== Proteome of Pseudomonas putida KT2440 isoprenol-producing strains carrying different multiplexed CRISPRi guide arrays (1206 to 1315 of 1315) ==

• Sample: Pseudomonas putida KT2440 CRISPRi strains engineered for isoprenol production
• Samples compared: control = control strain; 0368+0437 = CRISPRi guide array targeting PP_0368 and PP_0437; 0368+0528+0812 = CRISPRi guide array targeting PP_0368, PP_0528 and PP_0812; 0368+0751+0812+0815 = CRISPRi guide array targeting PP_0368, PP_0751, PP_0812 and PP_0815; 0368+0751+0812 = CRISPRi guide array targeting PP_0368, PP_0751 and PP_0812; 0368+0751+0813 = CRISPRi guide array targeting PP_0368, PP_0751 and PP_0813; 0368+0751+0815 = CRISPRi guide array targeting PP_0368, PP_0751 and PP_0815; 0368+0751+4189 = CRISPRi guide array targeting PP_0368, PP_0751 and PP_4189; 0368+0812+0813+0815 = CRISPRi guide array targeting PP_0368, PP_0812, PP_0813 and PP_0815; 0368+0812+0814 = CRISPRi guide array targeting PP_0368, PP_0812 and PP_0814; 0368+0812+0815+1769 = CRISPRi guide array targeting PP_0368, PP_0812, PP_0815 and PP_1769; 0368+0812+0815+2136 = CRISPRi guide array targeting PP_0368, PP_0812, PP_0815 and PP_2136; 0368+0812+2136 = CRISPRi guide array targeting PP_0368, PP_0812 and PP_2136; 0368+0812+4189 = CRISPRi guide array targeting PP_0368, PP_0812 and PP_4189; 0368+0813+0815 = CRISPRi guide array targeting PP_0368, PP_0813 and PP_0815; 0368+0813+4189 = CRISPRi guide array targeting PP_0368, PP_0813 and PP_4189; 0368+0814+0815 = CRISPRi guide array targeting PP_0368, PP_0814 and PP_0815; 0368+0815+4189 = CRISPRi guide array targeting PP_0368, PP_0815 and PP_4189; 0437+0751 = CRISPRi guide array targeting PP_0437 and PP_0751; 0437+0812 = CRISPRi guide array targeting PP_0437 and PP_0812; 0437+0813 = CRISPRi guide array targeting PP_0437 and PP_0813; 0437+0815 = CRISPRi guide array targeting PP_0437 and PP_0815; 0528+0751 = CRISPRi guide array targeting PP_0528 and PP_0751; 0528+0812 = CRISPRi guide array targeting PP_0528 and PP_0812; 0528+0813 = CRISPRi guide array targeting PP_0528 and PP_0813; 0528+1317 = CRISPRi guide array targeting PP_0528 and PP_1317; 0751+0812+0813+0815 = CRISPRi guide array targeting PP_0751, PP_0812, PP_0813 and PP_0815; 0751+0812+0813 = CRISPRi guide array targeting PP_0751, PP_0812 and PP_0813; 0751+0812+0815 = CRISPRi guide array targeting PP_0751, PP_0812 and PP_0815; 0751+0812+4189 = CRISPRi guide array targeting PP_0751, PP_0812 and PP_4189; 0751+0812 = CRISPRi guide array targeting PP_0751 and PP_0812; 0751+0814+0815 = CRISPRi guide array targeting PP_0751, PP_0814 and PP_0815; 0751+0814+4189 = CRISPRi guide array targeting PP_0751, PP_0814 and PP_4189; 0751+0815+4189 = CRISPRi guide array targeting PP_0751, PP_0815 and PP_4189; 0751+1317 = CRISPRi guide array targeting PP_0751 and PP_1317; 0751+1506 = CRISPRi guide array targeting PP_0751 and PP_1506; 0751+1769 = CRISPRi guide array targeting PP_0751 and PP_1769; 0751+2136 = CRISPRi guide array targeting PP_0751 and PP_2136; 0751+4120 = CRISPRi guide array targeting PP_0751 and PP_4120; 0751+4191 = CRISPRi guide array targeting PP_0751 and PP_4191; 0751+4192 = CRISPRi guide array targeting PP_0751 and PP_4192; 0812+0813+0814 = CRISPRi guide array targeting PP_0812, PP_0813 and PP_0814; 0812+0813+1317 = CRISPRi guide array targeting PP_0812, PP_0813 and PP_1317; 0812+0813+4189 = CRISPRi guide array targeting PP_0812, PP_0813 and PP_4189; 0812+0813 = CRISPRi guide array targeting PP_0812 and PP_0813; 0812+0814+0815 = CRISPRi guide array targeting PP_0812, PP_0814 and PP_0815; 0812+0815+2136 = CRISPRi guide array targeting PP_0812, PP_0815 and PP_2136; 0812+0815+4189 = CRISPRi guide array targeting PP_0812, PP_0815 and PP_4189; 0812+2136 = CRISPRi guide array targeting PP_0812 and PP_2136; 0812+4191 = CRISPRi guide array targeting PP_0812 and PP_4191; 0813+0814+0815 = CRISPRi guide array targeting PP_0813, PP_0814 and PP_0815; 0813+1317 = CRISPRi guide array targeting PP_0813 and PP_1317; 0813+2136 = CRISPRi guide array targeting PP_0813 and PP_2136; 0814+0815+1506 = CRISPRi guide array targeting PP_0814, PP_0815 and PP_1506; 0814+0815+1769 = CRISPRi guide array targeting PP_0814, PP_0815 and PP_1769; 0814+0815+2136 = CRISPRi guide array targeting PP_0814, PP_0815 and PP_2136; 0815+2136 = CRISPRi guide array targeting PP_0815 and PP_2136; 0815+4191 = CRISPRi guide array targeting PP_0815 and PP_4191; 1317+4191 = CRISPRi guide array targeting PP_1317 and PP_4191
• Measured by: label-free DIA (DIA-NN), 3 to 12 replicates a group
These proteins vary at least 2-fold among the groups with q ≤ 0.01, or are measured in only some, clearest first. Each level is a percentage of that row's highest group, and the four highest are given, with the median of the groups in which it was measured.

histidine kinase (PP_1013) [Q88P40]: 0368+0815+4189 (100), 0812+0813+0814 (79), 0812+0814+0815 (78), 0528+0751 (75), median of 56 (47); Ribonuclease PH (rph) [Q88C89]: 0437+0751 (100), 0751+0812+4189 (88), 0812+4191 (88), 0751+1769 (86), median of 59 (69); RNA 2',3'-cyclic phosphodiesterase (PP_2424) [Q88K67]: 0815+2136 (100), 0528+0751 (97), 0368+0813+0815 (97), 0368+0812+0815+2136 (96), median of 59 (68); Uncharacterized protein (PP_2277) [Q88KL3]: 0437+0815 (100), 0751+0814+4189 (92), 0437+0812 (90), 0528+1317 (85), median of 47 (56); Glycerophosphoryl diester phosphodiesterase (ugpQ) [Q88KY7]: 0368+0814+0815 (100), 0437+0813 (99), 0437+0812 (95), 0751+0814+4189 (93), median of 59 (78); Leucine-responsive regulatory protein (lrp) [Q88CB0]: 0812+4191 (100), 0751+0815+4189 (81), 0812+0813+4189 (80), 0751+4192 (80), median of 58 (47); Heme iron utilization protein (PP_1358) [Q88N58]: 0368+0814+0815 (100), 0812+0813+0814 (98), 0368+0813+0815 (96), 0815+2136 (94), median of 59 (75); Type 3 effector HopPmaJ (PP_5703) [A0A140FWQ5]: 0368+0812+2136 (100), 0528+0813 (99), 0813+2136 (99), 0368+0751+0812 (95), median of 59 (77); Pyridoxine/pyridoxamine 5'-phosphate oxidase (pdxH) [Q88NS5]: 0368+0751+0812+0815 (100), 0751+0812+4189 (99), 0368+0812+2136 (97), 0812+0813+1317 (96), median of 59 (80); Urease accessory protein UreE (ureE) [Q88J03]: 0368+0751+0815 (100), 0815+2136 (100), 1317+4191 (94), 0812+4191 (94), median of 51 (65); DNA ligase (ligA) [Q88F25]: 0751+1506 (100), 0368+0437 (96), 0368+0812+0815+1769 (94), 0368+0813+4189 (93), median of 59 (70).
UDP-N-acetylmuramate--L-alanyl-gamma-D-glutamyl-meso-2,6-diaminoheptandioate ligase (mpl) [Q88QE7]: 0368+0814+0815 (100), 0812+0813+0814 (86), 0437+0812 (81), 0814+0815+1506 (75), median of 59 (55); ADP-sugar pyrophosphorylase (nudE) [Q88R74]: 0814+0815+1506 (100), 0815+2136 (90), 0368+0751+0815 (84), 0368+0751+4189 (81), median of 59 (63); Hmg transcriptional repressor (hmgR) [Q88E46]: 0437+0813 (100), 0437+0751 (99), 0528+0812 (95), 0751+0812+0813 (94), median of 56 (66); DUF469 domain-containing protein (PP_2099) [Q88L36]: 0437+0812 (100), 0437+0813 (88), 0528+0813 (86), 0437+0751 (84), median of 59 (68); Ribosomal RNA large subunit methyltransferase K/L (rlmL) [Q88L39]: 0751+1506 (100), 0815+4191 (87), 0751+0812+0813 (83), 0751+1317 (81), median of 59 (59); Solute-binding protein family 3/N-terminal domain-containing protein (PP_4200) [Q88F98]: 0815+2136 (100), 0814+0815+1506 (99), 0812+0814+0815 (89), 0812+0813 (85), median of 59 (69); Short-chain dehydrogenase (PP_3926) [Q88G00]: 0813+2136 (100), 0812+0815+2136 (93), 0814+0815+2136 (86), 0368+0812+0815+2136 (81), median of 19 (55); 4-hydroxy-3-methylbut-2-enyl diphosphate reductase (ispH) [Q88Q89]: 0812+4191 (100), 0751+1317 (99), 0751+4191 (95), 0751+2136 (84), median of 59 (64); YecA family protein (PP_4517) [Q88EE8]: 0528+0813 (100), 0528+1317 (90), 0751+4120 (83), 0528+0751 (81), median of 59 (67); ATP-dependent RNA helicase, specific for 23S rRNA (dbpA) [Q88D75]: 0368+0812+2136 (100), 0751+0812 (98), 0368+0813+4189 (98), 0751+4191 (95), median of 59 (71); Mannosyltransferase (PP_1780) [Q88LZ6]: 0368+0813+4189 (100), 0751+1506 (92), 0815+4191 (91), 0812+0813+0814 (87), median of 59 (59).
Acyl-[acyl-carrier-protein]--UDP-N-acetylglucosamine O-acyltransferase (lpxA) [Q88MG8]: 0368+0528+0812 (100), 0812+0813+1317 (93), 1317+4191 (92), 0751+4120 (88), median of 59 (76); Methylthioribose-1-phosphate isomerase (mtnA) [Q88M09]: 0751+0815+4189 (100), 0368+0812+4189 (92), 0528+1317 (89), 0812+2136 (87), median of 59 (59); Flavin reductase like domain-containing protein (PP_1398) [Q88N18]: 0751+1317 (100), 0751+2136 (87), 0437+0751 (83), 0813+1317 (83), median of 58 (58); Protease HtpX (htpX) [Q88LQ8]: 0751+0812+0815 (100), 0751+4191 (81), 0751+0812 (80), 0813+0814+0815 (76), median of 59 (57); UPF0149 protein PP_5201 (PP_5201) [Q88CI0]: 0751+1769 (100), 0528+0751 (98), 0528+0813 (97), 0751+4120 (97), median of 59 (59); Bifunctional glutamine synthetase adenylyltransferase/adenylyl-removing enzyme (glnE) [Q88QZ4]: 0368+0814+0815 (100), 0751+4192 (84), 0368+0812+0813+0815 (81), 0368+0751+4189 (80), median of 59 (65); Ribonuclease D (rnd) [Q88E75]: 0751+0812+0813 (100), 0368+0437 (97), 0368+0812+0815+1769 (85), 0812+2136 (83), median of 59 (67); Outer membrane protein, OmpA family (PP_1087) [Q88NW6]: 0528+1317 (100), 0528+0751 (95), 0814+0815+1769 (94), 0368+0751+0813 (94), median of 59 (65); Cofactor of beta-methylthiolation of ribosomal protein S12 (ycaO) [Q88GU7]: 0815+4191 (100), 0812+2136 (98), 0812+4191 (96), 0368+0813+4189 (95), median of 59 (71); Cyclic diguanosine monophosphate-binding protein (PP_4642) [Q88E26]: 0813+1317 (100), 0812+0813+0814 (100), 0528+0812 (100), 0751+0812+4189 (99), median of 59 (87); Serine/threonine protein kinase (PP_0347) [Q88QY7]: 0751+0812+0815 (100), 0813+2136 (92), 0812+0814+0815 (88), 0368+0528+0812 (79), median of 59 (53).
Ribosomal protein uL3 glutamine methyltransferase (prmB) [Q88LV0]: 0814+0815+1506 (100), 0813+2136 (96), 0368+0751+0815 (96), 0812+0815+2136 (95), median of 59 (84); AsnC family transcriptional regulator (PP_4776) [Q88DP7]: 0751+0812 (100), 0751+4191 (82), 0751+4120 (80), 0751+0812+0815 (77), median of 59 (54); DUF1285 domain-containing protein (PP_1971) [Q88LG2]: 0815+2136 (100), 0751+0812+0815 (89), 0813+0814+0815 (89), 0368+0751+0815 (81), median of 59 (62); Putative beta-barrel assembly-enhancing protease (PP_1232) [Q88NH7]: 0437+0815 (100), 0751+0812+0813 (96), 0751+1317 (96), 0813+0814+0815 (94), median of 59 (73); Glutathione S-transferase family protein (PP_2536) [Q88JW1]: 0368+0813+0815 (100), 0437+0813 (99), 0814+0815+1506 (94), 0812+0813+1317 (93), median of 57 (77); Ribonuclease 3 (rnc) [Q88MY5]: 0368+0812+2136 (100), 0368+0812+4189 (100), 0812+2136 (96), 0812+0815+2136 (93), median of 59 (68); Hydrolase, haloacid dehalogenase-like family (PP_5147) [Q88CN3]: 0368+0751+4189 (100), 0437+0812 (99), 0528+0812 (92), 0368+0751+0812 (90), median of 59 (59); 3-deoxy-D-manno-octulosonic acid transferase (waaA) [Q88D99]: 0751+4191 (100), 0812+4191 (96), 0815+4191 (94), 0528+0813 (90), median of 59 (66); histidine kinase (PP_3968) [Q88FW0]: 0751+0812+0813 (100), 0368+0812+0814 (97), 0751+0812+0815 (79), 0368+0815+4189 (76), median of 21 (54); Glutamine--fructose-6-phosphate aminotransferase [isomerizing] (glmS) [Q88BX8]: 0751+4192 (100), 0368+0751+4189 (87), 0437+0812 (84), 0813+1317 (84), median of 59 (58); Translation initiation factor IF-1 (infA) [P65117]: 0368+0813+4189 (100), 0368+0812+4189 (90), 0368+0751+4189 (89), 0812+0813+1317 (89), median of 59 (70).
Oxidoreductase Rmd (rmd) [Q88LX7]: 0528+0813 (100), 0813+1317 (98), 0751+0812 (88), 0814+0815+2136 (87), median of 59 (70); Transcriptional regulatory protein AlgP (algP) [Q88RD8]: 0814+0815+1506 (100), 0815+4191 (87), 0437+0813 (85), 0751+4191 (83), median of 59 (56); Uncharacterized protein (PP_0020) [Q88RV9]: 0812+0813+4189 (100), 0368+0814+0815 (97), 0368+0812+0814 (93), 0368+0751+0813 (90), median of 58 (62); Endonuclease III (nth) [Q88NW2]: 0815+4191 (100), 0813+2136 (85), 0812+4191 (80), 0751+1317 (75), median of 55 (48); Response regulator for chemotactic signal transduction (cheY) [Q88EW2]: 0751+4120 (100), 0528+0813 (95), 0751+1769 (95), 0813+2136 (92), median of 59 (64); Glycosyl transferase, group 2 family protein (PP_1792) [Q88LY4]: 0814+0815+1506 (100), 0368+0813+4189 (98), 0368+0812+4189 (95), 0368+0751+4189 (92), median of 59 (64); Uncharacterized protein (PP_0749) [Q88PU9]: 0812+0814+0815 (100), 0814+0815+1506 (100), 0815+2136 (89), 0751+4192 (85), median of 59 (67); Cell division ATP-binding protein FtsE (ftsE) [Q88CS0]: 0751+4191 (100), 0751+4120 (92), 0812+4191 (83), 0751+4192 (82), median of 59 (60); Chaperone protein HscA homolog (hscA) [Q88PK4]: 0528+0751 (100), 0751+1506 (91), 0751+2136 (90), 0368+0812+4189 (90), median of 59 (74); CAIB/BAIF family protein (PP_1475) [Q88MU3]: 0368+0812+0813+0815 (100), 0812+0814+0815 (92), 0368+0814+0815 (90), 0813+0814+0815 (89), median of 59 (60); Oxygen-independent Coproporphyrinogen III oxidase family protein (PP_3781) [Q88GE3]: 0814+0815+1506 (100), 0368+0815+4189 (94), 0368+0751+4189 (74), 0814+0815+2136 (72), median of 9 (50).
Glycosyltransferase family 2 protein (PP_4939) [Q88D88]: 0437+0813 (100), 0815+4191 (98), 0368+0812+4189 (89), 0437+0812 (89), median of 56 (65); LolC (lolC) [Q88KY5]: 0368+0751+0812+0815 (100), 0812+0813+1317 (96), 0368+0751+4189 (96), 0751+4192 (93), median of 59 (68); Succinylglutamate desuccinylase (astE) [Q88EI7]: 0813+0814+0815 (100), 0368+0437 (96), 0812+0814+0815 (95), 0812+0813+4189 (94), median of 59 (78); Biosynthetic arginine decarboxylase (speA) [Q88QC7]: 0368+0751+4189 (100), 0815+4191 (99), 1317+4191 (96), 0814+0815+1769 (96), median of 59 (74); Lipoprotein (PP_5648) [A0A140FWK0]: 0812+0813 (100), 0751+1769 (99), 0751+4191 (94), 0437+0813 (93), median of 59 (66); Phosphatidylserine decarboxylase proenzyme (psd) [Q88DB9]: 0368+0751+0813 (100), 0368+0751+4189 (96), 0368+0814+0815 (96), 0812+0813+0814 (93), median of 59 (51); Synthetase (PP_1111) [Q88NU3]: 0751+4192 (100), 0812+0813 (99), 0751+1769 (90), 0812+4191 (88), median of 59 (66); Chromosomal replication initiator protein DnaA (dnaA) [P0A116]: 0751+1317 (100), 0368+0751+4189 (97), 0813+1317 (94), 0751+4192 (94), median of 59 (56); Phospholipid ABC transporter ATP-binding subunit (mlaF) [Q88P94]: 0368+0751+4189 (100), 0751+0814+4189 (95), 0812+0815+2136 (89), 0812+0813+4189 (87), median of 59 (71); Lipoprotein (PP_4199) [Q88F99]: 0528+0813 (100), 0528+1317 (94), 0437+0815 (89), 0814+0815+1769 (88), median of 59 (61); ABC transporter, ATP-binding protein (PP_1722) [Q88M52]: 0437+0813 (100), 0528+0751 (85), 0812+4191 (71), 0815+4191 (69), median of 59 (45).
Adenosine 5'-phosphosulfate reductase (cysH) [Q88KG2]: 0368+0812+2136 (100), 0368+0812+4189 (97), 0812+2136 (91), 0751+1317 (90), median of 59 (65); UvrABC system protein A (uvrA) [Q88QK7]: 0813+0814+0815 (100), 0815+2136 (100), 0812+0814+0815 (98), 0814+0815+1506 (98), median of 59 (76); GCN5-related N-acetyltransferase (PP_0820) [Q88PM9]: 0751+0812+4189 (100), 0813+0814+0815 (98), 0368+0751+0815 (96), 0812+0814+0815 (91), median of 47 (72); Metallopeptidase, M23B subfamily (PP_1622) [Q88ME9]: 0368+0813+0815 (100), 0812+0813+4189 (96), 0368+0812+0815+2136 (92), 0368+0812+0813+0815 (90), median of 58 (58); Branched chain amino acid transporter-ATP binding subunit (livG) [Q88NR7]: 0814+0815+1769 (100), 0528+0751 (96), 0815+4191 (81), 0368+0812+0814 (81), median of 59 (52); RNA polymerase sigma-54 factor (rpoN) [P0A171]: 0812+4191 (100), 0751+1769 (93), 0812+0813 (91), 0751+1506 (88), median of 59 (63); 3-octaprenyl-4-hydroxybenzoate carboxy-lyase (ubiD) [Q88CG8]: 0751+0814+4189 (100), 0437+0813 (99), 0368+0812+2136 (97), 0751+4192 (97), median of 59 (78); Agmatine deiminase (aguA) [Q88R68]: 0437+0812 (100), 0528+0751 (97), 0814+0815+1769 (96), 0437+0813 (95), median of 59 (69); Thioesterase putative domain-containing protein (PP_0262) [Q88R72]: 0751+2136 (100), 0437+0815 (93), 0751+1506 (88), 0751+4192 (85), median of 59 (46); DUF934 domain-containing protein (PP_2370) [Q88KC0]: 0751+1317 (100), 0751+0812+0813+0815 (97), 0437+0751 (95), 0751+0814+0815 (95), median of 59 (76); Acetyltransferase, GNAT family (PP_5345) [Q88C38]: 0813+0814+0815 (100), 0812+0814+0815 (90), 0814+0815+1506 (90), 0368+0814+0815 (89), median of 59 (66).
Co-chaperone protein HscB homolog (hscB) [Q88PK5]: 0812+0815+4189 (100), 0368+0751+0813 (84), 0368+0751+4189 (77), 0751+0812+0815 (71), median of 34 (38); Ureidoglycolate lyase (allA) [P59285]: 0751+4120 (100), 0368+0815+4189 (91), 0751+0812+0815 (87), 0815+4191 (85), median of 59 (66); Xanthine dehydrogenase subunit XdhA (xdhA) [Q88F21]: 0528+0812 (100), 0812+0813+0814 (96), 0751+0812+0813 (93), 0368+0812+0814 (92), median of 59 (73); Methionine biosynthesis protein MetW (metW) [Q88CT2]: 0751+1506 (100), 0751+4191 (98), 0437+0812 (91), 0814+0815+2136 (84), median of 59 (56); Heme oxygenase (hemO) [Q88P48]: 0751+0812+4189 (100), 0812+2136 (80), 0368+0812+4189 (78), 0813+1317 (77), median of 7 (77); Tim44-like domain-containing protein (PP_5353) [Q88C30]: 0812+2136 (100), 0751+1317 (100), 0437+0812 (96), 0368+0812+4189 (96), median of 59 (73); Aspartyl/glutamyl-tRNA(Asn/Gln) amidotransferase subunit C (gatC) [Q88PB8]: 0751+4120 (100), 0751+0812 (97), 0751+0812+0815 (91), 0368+0812+2136 (90), median of 59 (72); Ribosome maturation factor RimM (rimM) [Q88MV5]: 0751+0812 (100), 0751+1769 (98), 0812+4191 (95), 0751+4120 (94), median of 59 (71); Chemotaxis protein methyltransferase Cher2 (cheR2) [Q88ER1]: 0812+2136 (100), 0815+2136 (96), 0528+0813 (96), 0812+0814+0815 (90), median of 59 (66); tRNA modification GTPase MnmE (mnmE) [P0A175]: 0815+4191 (100), 0437+0751 (84), 0812+2136 (83), 0751+2136 (82), median of 59 (54); Large ribosomal RNA subunit accumulation protein YceD (PP_1910) [Q88LM0]: 0751+1317 (100), 0751+4120 (89), 0751+1769 (88), 0437+0751 (87), median of 59 (71).
CreA protein (PP_0692) [Q88Q06]: 0751+0812+0815 (100), 0528+0813 (99), 1317+4191 (95), 0812+0813 (92), median of 58 (73); DNA-binding transcriptional repressor (csiR) [Q88IU1]: 0437+0813 (100), 0368+0528+0812 (99), 0368+0812+2136 (88), 0528+0812 (79), median of 50 (56); Anti-anti-sigma factor (PP_2166) [Q88KX3]: 0751+4192 (100), 0368+0751+4189 (97), 0751+0812 (95), 0751+4191 (92), median of 59 (68); Aminotransferase (PP_4692) [Q88DX6]: 0368+0751+4189 (100), 0751+0812+0815 (100), 0751+0812+0813 (95), 0368+0437 (95), median of 59 (75); Spermidine/putrescine ABC transporter-periplasmic subunit (spuE) [Q88CK0]: 0528+0813 (100), 0813+0814+0815 (98), 0812+0813 (98), 0815+2136 (97), median of 59 (86); NAD-specific glutamate dehydrogenase (gdhB) [Q88L55]: 0815+4191 (100), 0813+0814+0815 (88), 0368+0812+0815+1769 (83), 0751+1506 (82), median of 59 (68); Glyoxalase (elbB) [Q88CG1]: 0812+0813+1317 (100), 0751+4191 (100), 0813+0814+0815 (98), 0751+4120 (96), median of 59 (72); L-aspartate oxidase (nadB) [Q88MZ2]: 0528+0813 (100), 0368+0812+4189 (86), 0812+2136 (85), 0368+0815+4189 (84), median of 59 (77); NAD(P)H dehydrogenase (Quinone) (PP_1644) [Q88MC9]: 0751+4120 (100), 0751+4191 (98), 0812+0813 (96), 0751+1317 (92), median of 59 (74); Release factor glutamine methyltransferase (prmC) [Q88PW4]: 0751+1506 (100), 0751+1317 (94), 0815+4191 (89), 0751+1769 (88), median of 59 (65); S1 motif domain-containing protein (PP_4563) [Q88EA3]: 0751+0812+0815 (100), 0813+1317 (100), 0751+0812+0813 (98), 0751+2136 (96), median of 59 (62).
Exopolyphosphatase (ppx) [Q88CG5]: 0814+0815+2136 (100), 0368+0812+0813+0815 (92), 0437+0812 (87), 0814+0815+1506 (86), median of 59 (73); tRNA dimethylallyltransferase (miaA) [Q88DD2]: 0751+2136 (100), 0812+0814+0815 (96), 0751+0814+0815 (95), 0437+0815 (94), median of 59 (74); OmpA family protein (PP_4198) [Q88FA0]: 0437+0813 (100), 0528+0812 (85), 0814+0815+1769 (85), 0528+1317 (84), median of 59 (71); Free methionine-(R)-sulfoxide reductase (msrC) [Q88LQ2]: 0528+0813 (100), 0528+0751 (96), 0751+1769 (93), 0751+4120 (87), median of 59 (65); Ubiquinone biosynthesis accessory factor UbiK (ubiK) [Q88CE6]: 0812+0813+1317 (100), 0813+2136 (96), 0751+0812+0815 (90), 0812+0815+2136 (90), median of 59 (67); Small-conductance mechanosensitive channel (PP_1353) [Q88N63]: 0368+0813+4189 (100), 0437+0813 (96), 0814+0815+1769 (90), 0368+0814+0815 (89), median of 59 (58); Probable transcriptional regulatory protein PP_2550 (PP_2550) [Q88JU7]: 0812+4191 (100), 0751+2136 (99), 0368+0812+2136 (99), 0368+0437 (95), median of 59 (80); Oxygen-dependent coproporphyrinogen-III oxidase (hemF) [Q88RQ6]: 0751+4191 (100), 0751+1506 (92), 0812+4191 (92), 0813+2136 (91), median of 59 (69); Protein ApaG (apaG) [Q88QT7]: 0815+4191 (100), 0368+0812+2136 (96), 0368+0812+0815+1769 (95), 0814+0815+1506 (91), median of 59 (72); Thiazole synthase (thiG) [Q88CS6]: 0368+0528+0812 (100), 0814+0815+1506 (84), 0815+2136 (80), 1317+4191 (80), median of 59 (60); Acetyltransferase, GNAT family (PP_2583) [Q88JR6]: 0751+4191 (100), 0751+4120 (96), 0813+0814+0815 (94), 0368+0751+0815 (92), median of 59 (76).